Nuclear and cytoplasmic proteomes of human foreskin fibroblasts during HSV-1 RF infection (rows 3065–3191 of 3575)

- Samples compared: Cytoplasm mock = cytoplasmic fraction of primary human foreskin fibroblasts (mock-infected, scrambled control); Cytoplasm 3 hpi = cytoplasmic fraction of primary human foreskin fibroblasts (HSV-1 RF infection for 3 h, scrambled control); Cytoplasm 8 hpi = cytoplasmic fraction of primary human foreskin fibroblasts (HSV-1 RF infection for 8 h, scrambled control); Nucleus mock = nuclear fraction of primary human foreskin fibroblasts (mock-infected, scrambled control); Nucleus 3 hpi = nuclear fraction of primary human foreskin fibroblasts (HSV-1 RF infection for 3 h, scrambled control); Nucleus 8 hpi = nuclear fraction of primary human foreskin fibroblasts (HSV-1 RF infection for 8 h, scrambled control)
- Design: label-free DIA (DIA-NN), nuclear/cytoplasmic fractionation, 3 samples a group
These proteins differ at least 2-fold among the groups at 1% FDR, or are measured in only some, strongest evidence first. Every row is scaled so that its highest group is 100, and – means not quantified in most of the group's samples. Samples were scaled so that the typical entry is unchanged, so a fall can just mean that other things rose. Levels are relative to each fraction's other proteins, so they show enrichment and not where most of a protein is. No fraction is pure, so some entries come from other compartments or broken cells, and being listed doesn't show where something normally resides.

Trinucleotide repeat-containing gene 6B protein (TNRC6B): Cytoplasm mock = 70, Cytoplasm 3 hpi = 82, Cytoplasm 8 hpi = 100, Nucleus mock = 43, Nucleus 3 hpi = 40, Nucleus 8 hpi = –; Exosome complex exonuclease RRP44 (DIS3): Cytoplasm mock = 87, Cytoplasm 3 hpi = 96, Cytoplasm 8 hpi = 100, Nucleus mock = 53, Nucleus 3 hpi = 55, Nucleus 8 hpi = –; GPI ethanolamine phosphate transferase 3, catalytic subunit (PIGO): Cytoplasm mock = 45, Cytoplasm 3 hpi = 51, Cytoplasm 8 hpi = 59, Nucleus mock = 100, Nucleus 3 hpi = 93, Nucleus 8 hpi = 76; Stromal membrane-associated protein 2 (SMAP2): Cytoplasm mock = 96, Cytoplasm 3 hpi = 100, Cytoplasm 8 hpi = 93, Nucleus mock = –, Nucleus 3 hpi = –, Nucleus 8 hpi = 47; Zinc finger protein 148 (ZNF148): Cytoplasm mock = –, Cytoplasm 3 hpi = –, Cytoplasm 8 hpi = –, Nucleus mock = 57, Nucleus 3 hpi = 66, Nucleus 8 hpi = 100; Angiopoietin-related protein 2 (ANGPTL2): Cytoplasm mock = 48, Cytoplasm 3 hpi = –, Cytoplasm 8 hpi = 36, Nucleus mock = 74, Nucleus 3 hpi = 71, Nucleus 8 hpi = 100; COP9 signalosome complex subunit 7b (COPS7B): Cytoplasm mock = 74, Cytoplasm 3 hpi = 82, Cytoplasm 8 hpi = 100, Nucleus mock = 43, Nucleus 3 hpi = –, Nucleus 8 hpi = –; 7-methylguanosine phosphate-specific 5'-nucleotidase (NT5C3B): Cytoplasm mock = 46, Cytoplasm 3 hpi = 45, Cytoplasm 8 hpi = 100, Nucleus mock = –, Nucleus 3 hpi = –, Nucleus 8 hpi = –; Ribosomal oxygenase 1 (RIOX1): Cytoplasm mock = –, Cytoplasm 3 hpi = –, Cytoplasm 8 hpi = –, Nucleus mock = 92, Nucleus 3 hpi = 100, Nucleus 8 hpi = 67; Protein furry homolog-like (FRYL): Cytoplasm mock = 81, Cytoplasm 3 hpi = 99, Cytoplasm 8 hpi = 100, Nucleus mock = –, Nucleus 3 hpi = 36, Nucleus 8 hpi = –; Laminin subunit beta-1 (LAMB1): Cytoplasm mock = 93, Cytoplasm 3 hpi = 100, Cytoplasm 8 hpi = 86, Nucleus mock = 51, Nucleus 3 hpi = 52, Nucleus 8 hpi = 45.
BAR/IMD domain-containing adapter protein 2 (BAIAP2): Cytoplasm mock = 89, Cytoplasm 3 hpi = 100, Cytoplasm 8 hpi = 93, Nucleus mock = 50, Nucleus 3 hpi = –, Nucleus 8 hpi = 55; Ribosome biogenesis protein NOP53 (NOP53): Cytoplasm mock = –, Cytoplasm 3 hpi = –, Cytoplasm 8 hpi = –, Nucleus mock = 100, Nucleus 3 hpi = 90, Nucleus 8 hpi = 67; Charged multivesicular body protein 2b (CHMP2B): Cytoplasm mock = 100, Cytoplasm 3 hpi = 95, Cytoplasm 8 hpi = 93, Nucleus mock = –, Nucleus 3 hpi = –, Nucleus 8 hpi = 53; Tetraspanin-9 (TSPAN9): Cytoplasm mock = 47, Cytoplasm 3 hpi = 34, Cytoplasm 8 hpi = –, Nucleus mock = 98, Nucleus 3 hpi = 100, Nucleus 8 hpi = 66; Microtubule-associated protein 1 light chain 3 beta 2 (MAP1LC3B2/MAP1LC3B): Cytoplasm mock = 97, Cytoplasm 3 hpi = 77, Cytoplasm 8 hpi = 100, Nucleus mock = 44, Nucleus 3 hpi = 45, Nucleus 8 hpi = 51; Nitric oxide synthase-interacting protein (NOSIP): Cytoplasm mock = 59, Cytoplasm 3 hpi = 57, Cytoplasm 8 hpi = 42, Nucleus mock = 100, Nucleus 3 hpi = 86, Nucleus 8 hpi = 51; DNA dC->dU-editing enzyme APOBEC-3B (APOBEC3B): Cytoplasm mock = –, Cytoplasm 3 hpi = –, Cytoplasm 8 hpi = –, Nucleus mock = 65, Nucleus 3 hpi = 100, Nucleus 8 hpi = 71; Major vault protein (MVP): Cytoplasm mock = 74, Cytoplasm 3 hpi = 89, Cytoplasm 8 hpi = 75, Nucleus mock = 100, Nucleus 3 hpi = 46, Nucleus 8 hpi = 70; Double-stranded RNA-binding protein Staufen homolog 1 (STAU1): Cytoplasm mock = 75, Cytoplasm 3 hpi = 75, Cytoplasm 8 hpi = 64, Nucleus mock = 72, Nucleus 3 hpi = 49, Nucleus 8 hpi = 100; Eukaryotic translation initiation factor 3 subunit C (EIF3C): Cytoplasm mock = 95, Cytoplasm 3 hpi = 99, Cytoplasm 8 hpi = 100, Nucleus mock = 45, Nucleus 3 hpi = –, Nucleus 8 hpi = 52; Small ribosomal subunit protein mS39 (PTCD3): Cytoplasm mock = 89, Cytoplasm 3 hpi = 86, Cytoplasm 8 hpi = 100, Nucleus mock = 48, Nucleus 3 hpi = –, Nucleus 8 hpi = 73.
Frizzled-7 (FZD7): Cytoplasm mock = 42, Cytoplasm 3 hpi = 41, Cytoplasm 8 hpi = 50, Nucleus mock = 81, Nucleus 3 hpi = 90, Nucleus 8 hpi = 100; Charged multivesicular body protein 6 (CHMP6): Cytoplasm mock = 92, Cytoplasm 3 hpi = 100, Cytoplasm 8 hpi = 91, Nucleus mock = 47, Nucleus 3 hpi = 59, Nucleus 8 hpi = 46; Large ribosomal subunit protein bL28m (MRPL28): Cytoplasm mock = 96, Cytoplasm 3 hpi = 100, Cytoplasm 8 hpi = 95, Nucleus mock = 40, Nucleus 3 hpi = –, Nucleus 8 hpi = –; E3 ubiquitin ligase RNF121 (RNF121): Cytoplasm mock = 40, Cytoplasm 3 hpi = 76, Cytoplasm 8 hpi = 46, Nucleus mock = 100, Nucleus 3 hpi = 83, Nucleus 8 hpi = –; Large ribosomal subunit protein eL28 (RPL28): Cytoplasm mock = 94, Cytoplasm 3 hpi = 72, Cytoplasm 8 hpi = 100, Nucleus mock = 57, Nucleus 3 hpi = 49, Nucleus 8 hpi = 53; Small ribosomal subunit protein uS15m (MRPS15): Cytoplasm mock = 94, Cytoplasm 3 hpi = 100, Cytoplasm 8 hpi = 92, Nucleus mock = 58, Nucleus 3 hpi = 45, Nucleus 8 hpi = 40; FAD-dependent oxidoreductase domain-containing protein 1 (FOXRED1): Cytoplasm mock = 60, Cytoplasm 3 hpi = 42, Cytoplasm 8 hpi = 54, Nucleus mock = 63, Nucleus 3 hpi = 77, Nucleus 8 hpi = 100; Bromodomain adjacent to zinc finger domain protein 2A (BAZ2A): Cytoplasm mock = 48, Cytoplasm 3 hpi = 80, Cytoplasm 8 hpi = –, Nucleus mock = 98, Nucleus 3 hpi = 100, Nucleus 8 hpi = 37; Myotrophin (MTPN): Cytoplasm mock = 56, Cytoplasm 3 hpi = 100, Cytoplasm 8 hpi = 55, Nucleus mock = –, Nucleus 3 hpi = –, Nucleus 8 hpi = –; Receptor-type tyrosine-protein phosphatase kappa (PTPRK): Cytoplasm mock = 99, Cytoplasm 3 hpi = 88, Cytoplasm 8 hpi = 100, Nucleus mock = 93, Nucleus 3 hpi = 61, Nucleus 8 hpi = 41; Phospholipid scramblase 1 (PLSCR1): Cytoplasm mock = 56, Cytoplasm 3 hpi = 74, Cytoplasm 8 hpi = 100, Nucleus mock = 54, Nucleus 3 hpi = 42, Nucleus 8 hpi = –.
LHFPL tetraspan subfamily member 6 protein (LHFPL6): Cytoplasm mock = –, Cytoplasm 3 hpi = –, Cytoplasm 8 hpi = –, Nucleus mock = 100, Nucleus 3 hpi = 81, Nucleus 8 hpi = 59; Protein YIPF5 (YIPF5): Cytoplasm mock = 98, Cytoplasm 3 hpi = 81, Cytoplasm 8 hpi = 100, Nucleus mock = 62, Nucleus 3 hpi = 56, Nucleus 8 hpi = 42; Neuronal calcium sensor 1 (NCS1): Cytoplasm mock = 100, Cytoplasm 3 hpi = 98, Cytoplasm 8 hpi = 94, Nucleus mock = 71, Nucleus 3 hpi = 49, Nucleus 8 hpi = 97; Telomerase protein component 1 (TEP1): Cytoplasm mock = 81, Cytoplasm 3 hpi = 86, Cytoplasm 8 hpi = 100, Nucleus mock = 89, Nucleus 3 hpi = 49, Nucleus 8 hpi = –; Amyloid-beta precursor protein (APP): Cytoplasm mock = 100, Cytoplasm 3 hpi = 36, Cytoplasm 8 hpi = –, Nucleus mock = 47, Nucleus 3 hpi = –, Nucleus 8 hpi = –; Histidine--tRNA ligase, mitochondrial (HARS2): Cytoplasm mock = 100, Cytoplasm 3 hpi = 92, Cytoplasm 8 hpi = 99, Nucleus mock = 70, Nucleus 3 hpi = 46, Nucleus 8 hpi = –; GrpE protein homolog 1, mitochondrial (GRPEL1): Cytoplasm mock = 80, Cytoplasm 3 hpi = 100, Cytoplasm 8 hpi = 76, Nucleus mock = 50, Nucleus 3 hpi = –, Nucleus 8 hpi = –; Coiled-coil domain-containing protein 9B (CCDC9B): Cytoplasm mock = 53, Cytoplasm 3 hpi = 42, Cytoplasm 8 hpi = 45, Nucleus mock = 100, Nucleus 3 hpi = 84, Nucleus 8 hpi = –; Necdin (NDN): Cytoplasm mock = 64, Cytoplasm 3 hpi = 50, Cytoplasm 8 hpi = –, Nucleus mock = 51, Nucleus 3 hpi = 100, Nucleus 8 hpi = –; Nuclear factor 1 X-type (NFIX): Cytoplasm mock = 44, Cytoplasm 3 hpi = 53, Cytoplasm 8 hpi = 42, Nucleus mock = 58, Nucleus 3 hpi = 88, Nucleus 8 hpi = 100; WD repeat and FYVE domain-containing protein 1 (WDFY1): Cytoplasm mock = 81, Cytoplasm 3 hpi = 100, Cytoplasm 8 hpi = 86, Nucleus mock = 39, Nucleus 3 hpi = 48, Nucleus 8 hpi = 66.
Prostaglandin E synthase (PTGES): Cytoplasm mock = 41, Cytoplasm 3 hpi = 44, Cytoplasm 8 hpi = 48, Nucleus mock = 76, Nucleus 3 hpi = 76, Nucleus 8 hpi = 100; Bridge-like lipid transfer protein family member 3B (BLTP3B): Cytoplasm mock = 42, Cytoplasm 3 hpi = 49, Cytoplasm 8 hpi = 39, Nucleus mock = –, Nucleus 3 hpi = –, Nucleus 8 hpi = 100; Membrane-associated guanylate kinase, WW and PDZ domain-containing protein 1 (MAGI1): Cytoplasm mock = 42, Cytoplasm 3 hpi = 53, Cytoplasm 8 hpi = 49, Nucleus mock = 100, Nucleus 3 hpi = 83, Nucleus 8 hpi = 72; Partitioning defective 3 homolog (PARD3): Cytoplasm mock = 39, Cytoplasm 3 hpi = 46, Cytoplasm 8 hpi = 54, Nucleus mock = 100, Nucleus 3 hpi = 95, Nucleus 8 hpi = 59; Coiled-coil domain-containing protein 12 (CCDC12): Cytoplasm mock = –, Cytoplasm 3 hpi = –, Cytoplasm 8 hpi = –, Nucleus mock = 100, Nucleus 3 hpi = 66, Nucleus 8 hpi = 47; G patch domain-containing protein 4 (GPATCH4): Cytoplasm mock = 44, Cytoplasm 3 hpi = 45, Cytoplasm 8 hpi = 44, Nucleus mock = 87, Nucleus 3 hpi = 100, Nucleus 8 hpi = 97; Periostin (POSTN): Cytoplasm mock = 40, Cytoplasm 3 hpi = 47, Cytoplasm 8 hpi = 58, Nucleus mock = 68, Nucleus 3 hpi = 83, Nucleus 8 hpi = 100; Kinesin light chain 2 (KLC2): Cytoplasm mock = 94, Cytoplasm 3 hpi = 100, Cytoplasm 8 hpi = 95, Nucleus mock = –, Nucleus 3 hpi = –, Nucleus 8 hpi = 43; tRNA (34-2'-O)-methyltransferase regulator WDR6 (WDR6): Cytoplasm mock = 76, Cytoplasm 3 hpi = 61, Cytoplasm 8 hpi = 64, Nucleus mock = 49, Nucleus 3 hpi = 61, Nucleus 8 hpi = 100; ER membrane protein complex subunit 8 (EMC8): Cytoplasm mock = 39, Cytoplasm 3 hpi = 46, Cytoplasm 8 hpi = 39, Nucleus mock = 100, Nucleus 3 hpi = 69, Nucleus 8 hpi = 50; Cerebral cavernous malformations 2 protein (CCM2): Cytoplasm mock = 47, Cytoplasm 3 hpi = 60, Cytoplasm 8 hpi = 48, Nucleus mock = –, Nucleus 3 hpi = –, Nucleus 8 hpi = 100.
Apolipoprotein E (APOE): Cytoplasm mock = 91, Cytoplasm 3 hpi = 51, Cytoplasm 8 hpi = 46, Nucleus mock = 61, Nucleus 3 hpi = 49, Nucleus 8 hpi = 100; Cullin-1 (CUL1): Cytoplasm mock = 94, Cytoplasm 3 hpi = 100, Cytoplasm 8 hpi = 97, Nucleus mock = 94, Nucleus 3 hpi = 73, Nucleus 8 hpi = 40; NK-tumor recognition protein (NKTR): Cytoplasm mock = –, Cytoplasm 3 hpi = –, Cytoplasm 8 hpi = –, Nucleus mock = 95, Nucleus 3 hpi = 100, Nucleus 8 hpi = 46; Protein c-Fos (FOS): Cytoplasm mock = –, Cytoplasm 3 hpi = 36, Cytoplasm 8 hpi = 100, Nucleus mock = –, Nucleus 3 hpi = –, Nucleus 8 hpi = 45; Mitochondrial antiviral-signaling protein (MAVS): Cytoplasm mock = 45, Cytoplasm 3 hpi = 62, Cytoplasm 8 hpi = 38, Nucleus mock = 76, Nucleus 3 hpi = 58, Nucleus 8 hpi = 100; Terminal nucleotidyltransferase 4B (TENT4B): Cytoplasm mock = –, Cytoplasm 3 hpi = –, Cytoplasm 8 hpi = –, Nucleus mock = 83, Nucleus 3 hpi = 100, Nucleus 8 hpi = 53; Mitochondrial import inner membrane translocase subunit Tim21 (TIMM21): Cytoplasm mock = 49, Cytoplasm 3 hpi = 47, Cytoplasm 8 hpi = 43, Nucleus mock = 83, Nucleus 3 hpi = 100, Nucleus 8 hpi = 93; DNA polymerase delta subunit 2 (POLD2): Cytoplasm mock = 66, Cytoplasm 3 hpi = 39, Cytoplasm 8 hpi = 57, Nucleus mock = 100, Nucleus 3 hpi = 97, Nucleus 8 hpi = 66; B-cell CLL/lymphoma 7 protein family member B (BCL7B): Cytoplasm mock = –, Cytoplasm 3 hpi = –, Cytoplasm 8 hpi = –, Nucleus mock = 99, Nucleus 3 hpi = 100, Nucleus 8 hpi = 45; Trophoblast glycoprotein (TPBG): Cytoplasm mock = 100, Cytoplasm 3 hpi = 79, Cytoplasm 8 hpi = 97, Nucleus mock = 75, Nucleus 3 hpi = 73, Nucleus 8 hpi = 47; Mortality factor 4-like protein 2 (MORF4L2): Cytoplasm mock = 60, Cytoplasm 3 hpi = 44, Cytoplasm 8 hpi = 38, Nucleus mock = 100, Nucleus 3 hpi = 55, Nucleus 8 hpi = –.
Zinc finger MYM-type protein 4 (ZMYM4): Cytoplasm mock = –, Cytoplasm 3 hpi = –, Cytoplasm 8 hpi = –, Nucleus mock = 100, Nucleus 3 hpi = 93, Nucleus 8 hpi = 61; NADH dehydrogenase [ubiquinone] 1 beta subcomplex subunit 8, mitochondrial (NDUFB8): Cytoplasm mock = 66, Cytoplasm 3 hpi = 68, Cytoplasm 8 hpi = 43, Nucleus mock = 62, Nucleus 3 hpi = 56, Nucleus 8 hpi = 100; Serine/threonine-protein phosphatase 4 regulatory subunit 1 (PPP4R1): Cytoplasm mock = 93, Cytoplasm 3 hpi = 100, Cytoplasm 8 hpi = 97, Nucleus mock = 39, Nucleus 3 hpi = –, Nucleus 8 hpi = –; RNA-binding protein NOB1 (NOB1): Cytoplasm mock = 89, Cytoplasm 3 hpi = 94, Cytoplasm 8 hpi = 100, Nucleus mock = 48, Nucleus 3 hpi = –, Nucleus 8 hpi = 57; Replication protein A 14 kDa subunit (RPA3): Cytoplasm mock = 51, Cytoplasm 3 hpi = 45, Cytoplasm 8 hpi = 40, Nucleus mock = 81, Nucleus 3 hpi = 59, Nucleus 8 hpi = 100; Pleckstrin homology-like domain family B member 2 (PHLDB2): Cytoplasm mock = 47, Cytoplasm 3 hpi = 57, Cytoplasm 8 hpi = 49, Nucleus mock = 43, Nucleus 3 hpi = 92, Nucleus 8 hpi = 100; Large ribosomal subunit protein uL16m (MRPL16): Cytoplasm mock = 89, Cytoplasm 3 hpi = 89, Cytoplasm 8 hpi = 100, Nucleus mock = 49, Nucleus 3 hpi = –, Nucleus 8 hpi = –; Heat shock factor protein 1 (HSF1): Cytoplasm mock = 47, Cytoplasm 3 hpi = 55, Cytoplasm 8 hpi = 58, Nucleus mock = –, Nucleus 3 hpi = –, Nucleus 8 hpi = 100; Syntaxin-3 (STX3): Cytoplasm mock = 49, Cytoplasm 3 hpi = 59, Cytoplasm 8 hpi = 52, Nucleus mock = 79, Nucleus 3 hpi = 81, Nucleus 8 hpi = 100; Centromere protein F (CENPF): Cytoplasm mock = 100, Cytoplasm 3 hpi = 41, Cytoplasm 8 hpi = 96, Nucleus mock = 92, Nucleus 3 hpi = 86, Nucleus 8 hpi = 65; Ras-related GTP-binding protein B (RRAGB/RRAGA): Cytoplasm mock = 100, Cytoplasm 3 hpi = 57, Cytoplasm 8 hpi = 63, Nucleus mock = 53, Nucleus 3 hpi = 45, Nucleus 8 hpi = 51.
Vacuolar protein sorting-associated protein 72 homolog (VPS72): Cytoplasm mock = –, Cytoplasm 3 hpi = –, Cytoplasm 8 hpi = –, Nucleus mock = 98, Nucleus 3 hpi = 100, Nucleus 8 hpi = 54; Mitochondrial pyruvate carrier 2 (MPC2): Cytoplasm mock = 100, Cytoplasm 3 hpi = 80, Cytoplasm 8 hpi = 76, Nucleus mock = –, Nucleus 3 hpi = 41, Nucleus 8 hpi = –; Disks large homolog 5 (DLG5): Cytoplasm mock = 48, Cytoplasm 3 hpi = 39, Cytoplasm 8 hpi = 55, Nucleus mock = 74, Nucleus 3 hpi = 67, Nucleus 8 hpi = 100; Protein O-mannosyl-transferase 2 (POMT2): Cytoplasm mock = 44, Cytoplasm 3 hpi = 73, Cytoplasm 8 hpi = –, Nucleus mock = 99, Nucleus 3 hpi = 100, Nucleus 8 hpi = 89; Glutathione S-transferase Mu 1 (GSTM1/GSTM2/GSTM4): Cytoplasm mock = 100, Cytoplasm 3 hpi = 95, Cytoplasm 8 hpi = 74, Nucleus mock = –, Nucleus 3 hpi = –, Nucleus 8 hpi = –; Syntaxin-4 (STX4): Cytoplasm mock = 94, Cytoplasm 3 hpi = 97, Cytoplasm 8 hpi = 100, Nucleus mock = 67, Nucleus 3 hpi = 49, Nucleus 8 hpi = 63; Small ribosomal subunit protein eS17 (RPS17): Cytoplasm mock = 86, Cytoplasm 3 hpi = 100, Cytoplasm 8 hpi = 91, Nucleus mock = 86, Nucleus 3 hpi = 42, Nucleus 8 hpi = 77; Protein Wnt-5a (WNT5A): Cytoplasm mock = 100, Cytoplasm 3 hpi = 95, Cytoplasm 8 hpi = 74, Nucleus mock = 44, Nucleus 3 hpi = –, Nucleus 8 hpi = –; Cysteine-rich protein 2-binding protein (KAT14): Cytoplasm mock = –, Cytoplasm 3 hpi = –, Cytoplasm 8 hpi = –, Nucleus mock = 92, Nucleus 3 hpi = 100, Nucleus 8 hpi = 43; CD99 antigen (CD99): Cytoplasm mock = 66, Cytoplasm 3 hpi = 100, Cytoplasm 8 hpi = 94, Nucleus mock = –, Nucleus 3 hpi = –, Nucleus 8 hpi = –; Ubiquitin carboxyl-terminal hydrolase 42 (USP42): Cytoplasm mock = 35, Cytoplasm 3 hpi = 47, Cytoplasm 8 hpi = 32, Nucleus mock = 49, Nucleus 3 hpi = –, Nucleus 8 hpi = 100.
Mitochondrial glutamate carrier 1 (SLC25A22): Cytoplasm mock = 87, Cytoplasm 3 hpi = 89, Cytoplasm 8 hpi = 100, Nucleus mock = 44, Nucleus 3 hpi = 48, Nucleus 8 hpi = 57; Protein diaphanous homolog 3 (DIAPH3): Cytoplasm mock = 44, Cytoplasm 3 hpi = 61, Cytoplasm 8 hpi = 53, Nucleus mock = 100, Nucleus 3 hpi = 95, Nucleus 8 hpi = 53; Interferon-induced transmembrane protein 3 (IFITM3/IFITM2): Cytoplasm mock = 100, Cytoplasm 3 hpi = 84, Cytoplasm 8 hpi = 84, Nucleus mock = 61, Nucleus 3 hpi = 56, Nucleus 8 hpi = 49; Peptidyl-prolyl cis-trans isomerase FKBP11 (FKBP11): Cytoplasm mock = 81, Cytoplasm 3 hpi = 100, Cytoplasm 8 hpi = 86, Nucleus mock = 65, Nucleus 3 hpi = 43, Nucleus 8 hpi = 70; Insulin-like growth factor-binding protein 7 (IGFBP7): Cytoplasm mock = 100, Cytoplasm 3 hpi = 66, Cytoplasm 8 hpi = 41, Nucleus mock = –, Nucleus 3 hpi = –, Nucleus 8 hpi = –; Phospholipid-transporting ATPase IF (ATP11B): Cytoplasm mock = 46, Cytoplasm 3 hpi = 67, Cytoplasm 8 hpi = 61, Nucleus mock = 100, Nucleus 3 hpi = 92, Nucleus 8 hpi = 88; Lysine-rich nucleolar protein 1 (KNOP1): Cytoplasm mock = –, Cytoplasm 3 hpi = –, Cytoplasm 8 hpi = –, Nucleus mock = 90, Nucleus 3 hpi = 100, Nucleus 8 hpi = 57; Ribonucleoside-diphosphate reductase subunit M2 (RRM2): Cytoplasm mock = 75, Cytoplasm 3 hpi = 94, Cytoplasm 8 hpi = 100, Nucleus mock = –, Nucleus 3 hpi = –, Nucleus 8 hpi = –; E3 ubiquitin-protein ligase UHRF2 (UHRF2): Cytoplasm mock = 100, Cytoplasm 3 hpi = 53, Cytoplasm 8 hpi = 46, Nucleus mock = –, Nucleus 3 hpi = –, Nucleus 8 hpi = –; Katanin p80 WD40 repeat-containing subunit B1 (KATNB1): Cytoplasm mock = 94, Cytoplasm 3 hpi = 86, Cytoplasm 8 hpi = 100, Nucleus mock = 50, Nucleus 3 hpi = 49, Nucleus 8 hpi = –; UPF0606 protein KIAA1549L (KIAA1549L): Cytoplasm mock = –, Cytoplasm 3 hpi = –, Cytoplasm 8 hpi = –, Nucleus mock = 100, Nucleus 3 hpi = 49, Nucleus 8 hpi = 51.
Vesicle-associated membrane protein 7 (VAMP7): Cytoplasm mock = 93, Cytoplasm 3 hpi = 100, Cytoplasm 8 hpi = 90, Nucleus mock = 82, Nucleus 3 hpi = 47, Nucleus 8 hpi = 78; Deoxyribose-phosphate aldolase (DERA): Cytoplasm mock = 93, Cytoplasm 3 hpi = 98, Cytoplasm 8 hpi = 100, Nucleus mock = 25, Nucleus 3 hpi = –, Nucleus 8 hpi = –; ATPase inhibitor, mitochondrial (ATP5IF1): Cytoplasm mock = 37, Cytoplasm 3 hpi = 46, Cytoplasm 8 hpi = 40, Nucleus mock = –, Nucleus 3 hpi = –, Nucleus 8 hpi = 100; Pre-mRNA-splicing factor 18 (PRPF18): Cytoplasm mock = 43, Cytoplasm 3 hpi = 41, Cytoplasm 8 hpi = 53, Nucleus mock = 100, Nucleus 3 hpi = 59, Nucleus 8 hpi = –; RNA-binding protein MEX3D (MEX3D): Cytoplasm mock = 100, Cytoplasm 3 hpi = 85, Cytoplasm 8 hpi = 91, Nucleus mock = 45, Nucleus 3 hpi = –, Nucleus 8 hpi = –; Splicing factor 3B subunit 5 (SF3B5): Cytoplasm mock = –, Cytoplasm 3 hpi = –, Cytoplasm 8 hpi = –, Nucleus mock = 25, Nucleus 3 hpi = 46, Nucleus 8 hpi = 100; Cytochrome b-c1 complex subunit 7 (UQCRB): Cytoplasm mock = 94, Cytoplasm 3 hpi = 100, Cytoplasm 8 hpi = 94, Nucleus mock = 53, Nucleus 3 hpi = 44, Nucleus 8 hpi = 60; Mitotic deacetylase-associated SANT domain protein (MIDEAS): Cytoplasm mock = 43, Cytoplasm 3 hpi = 44, Cytoplasm 8 hpi = 42, Nucleus mock = 80, Nucleus 3 hpi = 94, Nucleus 8 hpi = 100; Phosphomevalonate kinase (PMVK): Cytoplasm mock = 96, Cytoplasm 3 hpi = 100, Cytoplasm 8 hpi = 92, Nucleus mock = –, Nucleus 3 hpi = –, Nucleus 8 hpi = 47; Arfaptin-2 (ARFIP2): Cytoplasm mock = 100, Cytoplasm 3 hpi = 48, Cytoplasm 8 hpi = 46, Nucleus mock = –, Nucleus 3 hpi = –, Nucleus 8 hpi = –; Collagen alpha-1(II) chain (COL2A1): Cytoplasm mock = 43, Cytoplasm 3 hpi = 69, Cytoplasm 8 hpi = 54, Nucleus mock = –, Nucleus 3 hpi = –, Nucleus 8 hpi = 100.
Transmembrane protein 70, mitochondrial (TMEM70): Cytoplasm mock = 95, Cytoplasm 3 hpi = 100, Cytoplasm 8 hpi = 93, Nucleus mock = 43, Nucleus 3 hpi = –, Nucleus 8 hpi = –; PAX-interacting protein 1 (PAXIP1): Cytoplasm mock = –, Cytoplasm 3 hpi = –, Cytoplasm 8 hpi = –, Nucleus mock = 82, Nucleus 3 hpi = 100, Nucleus 8 hpi = 48; T-cell immunomodulatory protein (ITFG1): Cytoplasm mock = 53, Cytoplasm 3 hpi = 48, Cytoplasm 8 hpi = 55, Nucleus mock = 100, Nucleus 3 hpi = 69, Nucleus 8 hpi = 80; Gamma-secretase subunit APH-1B (APH1B): Cytoplasm mock = 68, Cytoplasm 3 hpi = 68, Cytoplasm 8 hpi = 49, Nucleus mock = 100, Nucleus 3 hpi = –, Nucleus 8 hpi = 71; Fibulin-1 (FBLN1): Cytoplasm mock = 100, Cytoplasm 3 hpi = 63, Cytoplasm 8 hpi = 50, Nucleus mock = 74, Nucleus 3 hpi = 85, Nucleus 8 hpi = 95; Small integral membrane protein 20 (SMIM20): Cytoplasm mock = 69, Cytoplasm 3 hpi = 100, Cytoplasm 8 hpi = 83, Nucleus mock = –, Nucleus 3 hpi = –, Nucleus 8 hpi = –; Dickkopf-related protein 3 (DKK3): Cytoplasm mock = 100, Cytoplasm 3 hpi = 49, Cytoplasm 8 hpi = –, Nucleus mock = –, Nucleus 3 hpi = –, Nucleus 8 hpi = –; Nuclear distribution protein nudE homolog 1 (NDE1): Cytoplasm mock = 100, Cytoplasm 3 hpi = 95, Cytoplasm 8 hpi = 99, Nucleus mock = –, Nucleus 3 hpi = 49, Nucleus 8 hpi = –; Serine/threonine-protein phosphatase 4 regulatory subunit 3B (PPP4R3B/PPP4R3A): Cytoplasm mock = 76, Cytoplasm 3 hpi = 50, Cytoplasm 8 hpi = 62, Nucleus mock = 100, Nucleus 3 hpi = –, Nucleus 8 hpi = –; Protein ABHD13 (ABHD13): Cytoplasm mock = 44, Cytoplasm 3 hpi = 43, Cytoplasm 8 hpi = 46, Nucleus mock = 92, Nucleus 3 hpi = 100, Nucleus 8 hpi = 52; Ribosomal protein uL24-like (RPL26L1): Cytoplasm mock = 100, Cytoplasm 3 hpi = 66, Cytoplasm 8 hpi = 44, Nucleus mock = –, Nucleus 3 hpi = –, Nucleus 8 hpi = –.
Prefoldin subunit 4 (PFDN4): Cytoplasm mock = 47, Cytoplasm 3 hpi = 100, Cytoplasm 8 hpi = 61, Nucleus mock = –, Nucleus 3 hpi = –, Nucleus 8 hpi = –; Probable ATP-dependent RNA helicase DDX20 (DDX20): Cytoplasm mock = 54, Cytoplasm 3 hpi = 56, Cytoplasm 8 hpi = 74, Nucleus mock = 90, Nucleus 3 hpi = 100, Nucleus 8 hpi = 50; Lysyl oxidase homolog 2 (LOXL2): Cytoplasm mock = 100, Cytoplasm 3 hpi = 48, Cytoplasm 8 hpi = –, Nucleus mock = 61, Nucleus 3 hpi = 45, Nucleus 8 hpi = –; Nesprin-2 (SYNE2): Cytoplasm mock = 59, Cytoplasm 3 hpi = 44, Cytoplasm 8 hpi = 54, Nucleus mock = 85, Nucleus 3 hpi = 100, Nucleus 8 hpi = 82; Putative peptidyl-tRNA hydrolase PTRHD1 (PTRHD1): Cytoplasm mock = 49, Cytoplasm 3 hpi = 100, Cytoplasm 8 hpi = 64, Nucleus mock = –, Nucleus 3 hpi = –, Nucleus 8 hpi = –; Krueppel-like factor 10 (KLF10): Cytoplasm mock = 46, Cytoplasm 3 hpi = 100, Cytoplasm 8 hpi = –, Nucleus mock = –, Nucleus 3 hpi = 95, Nucleus 8 hpi = –.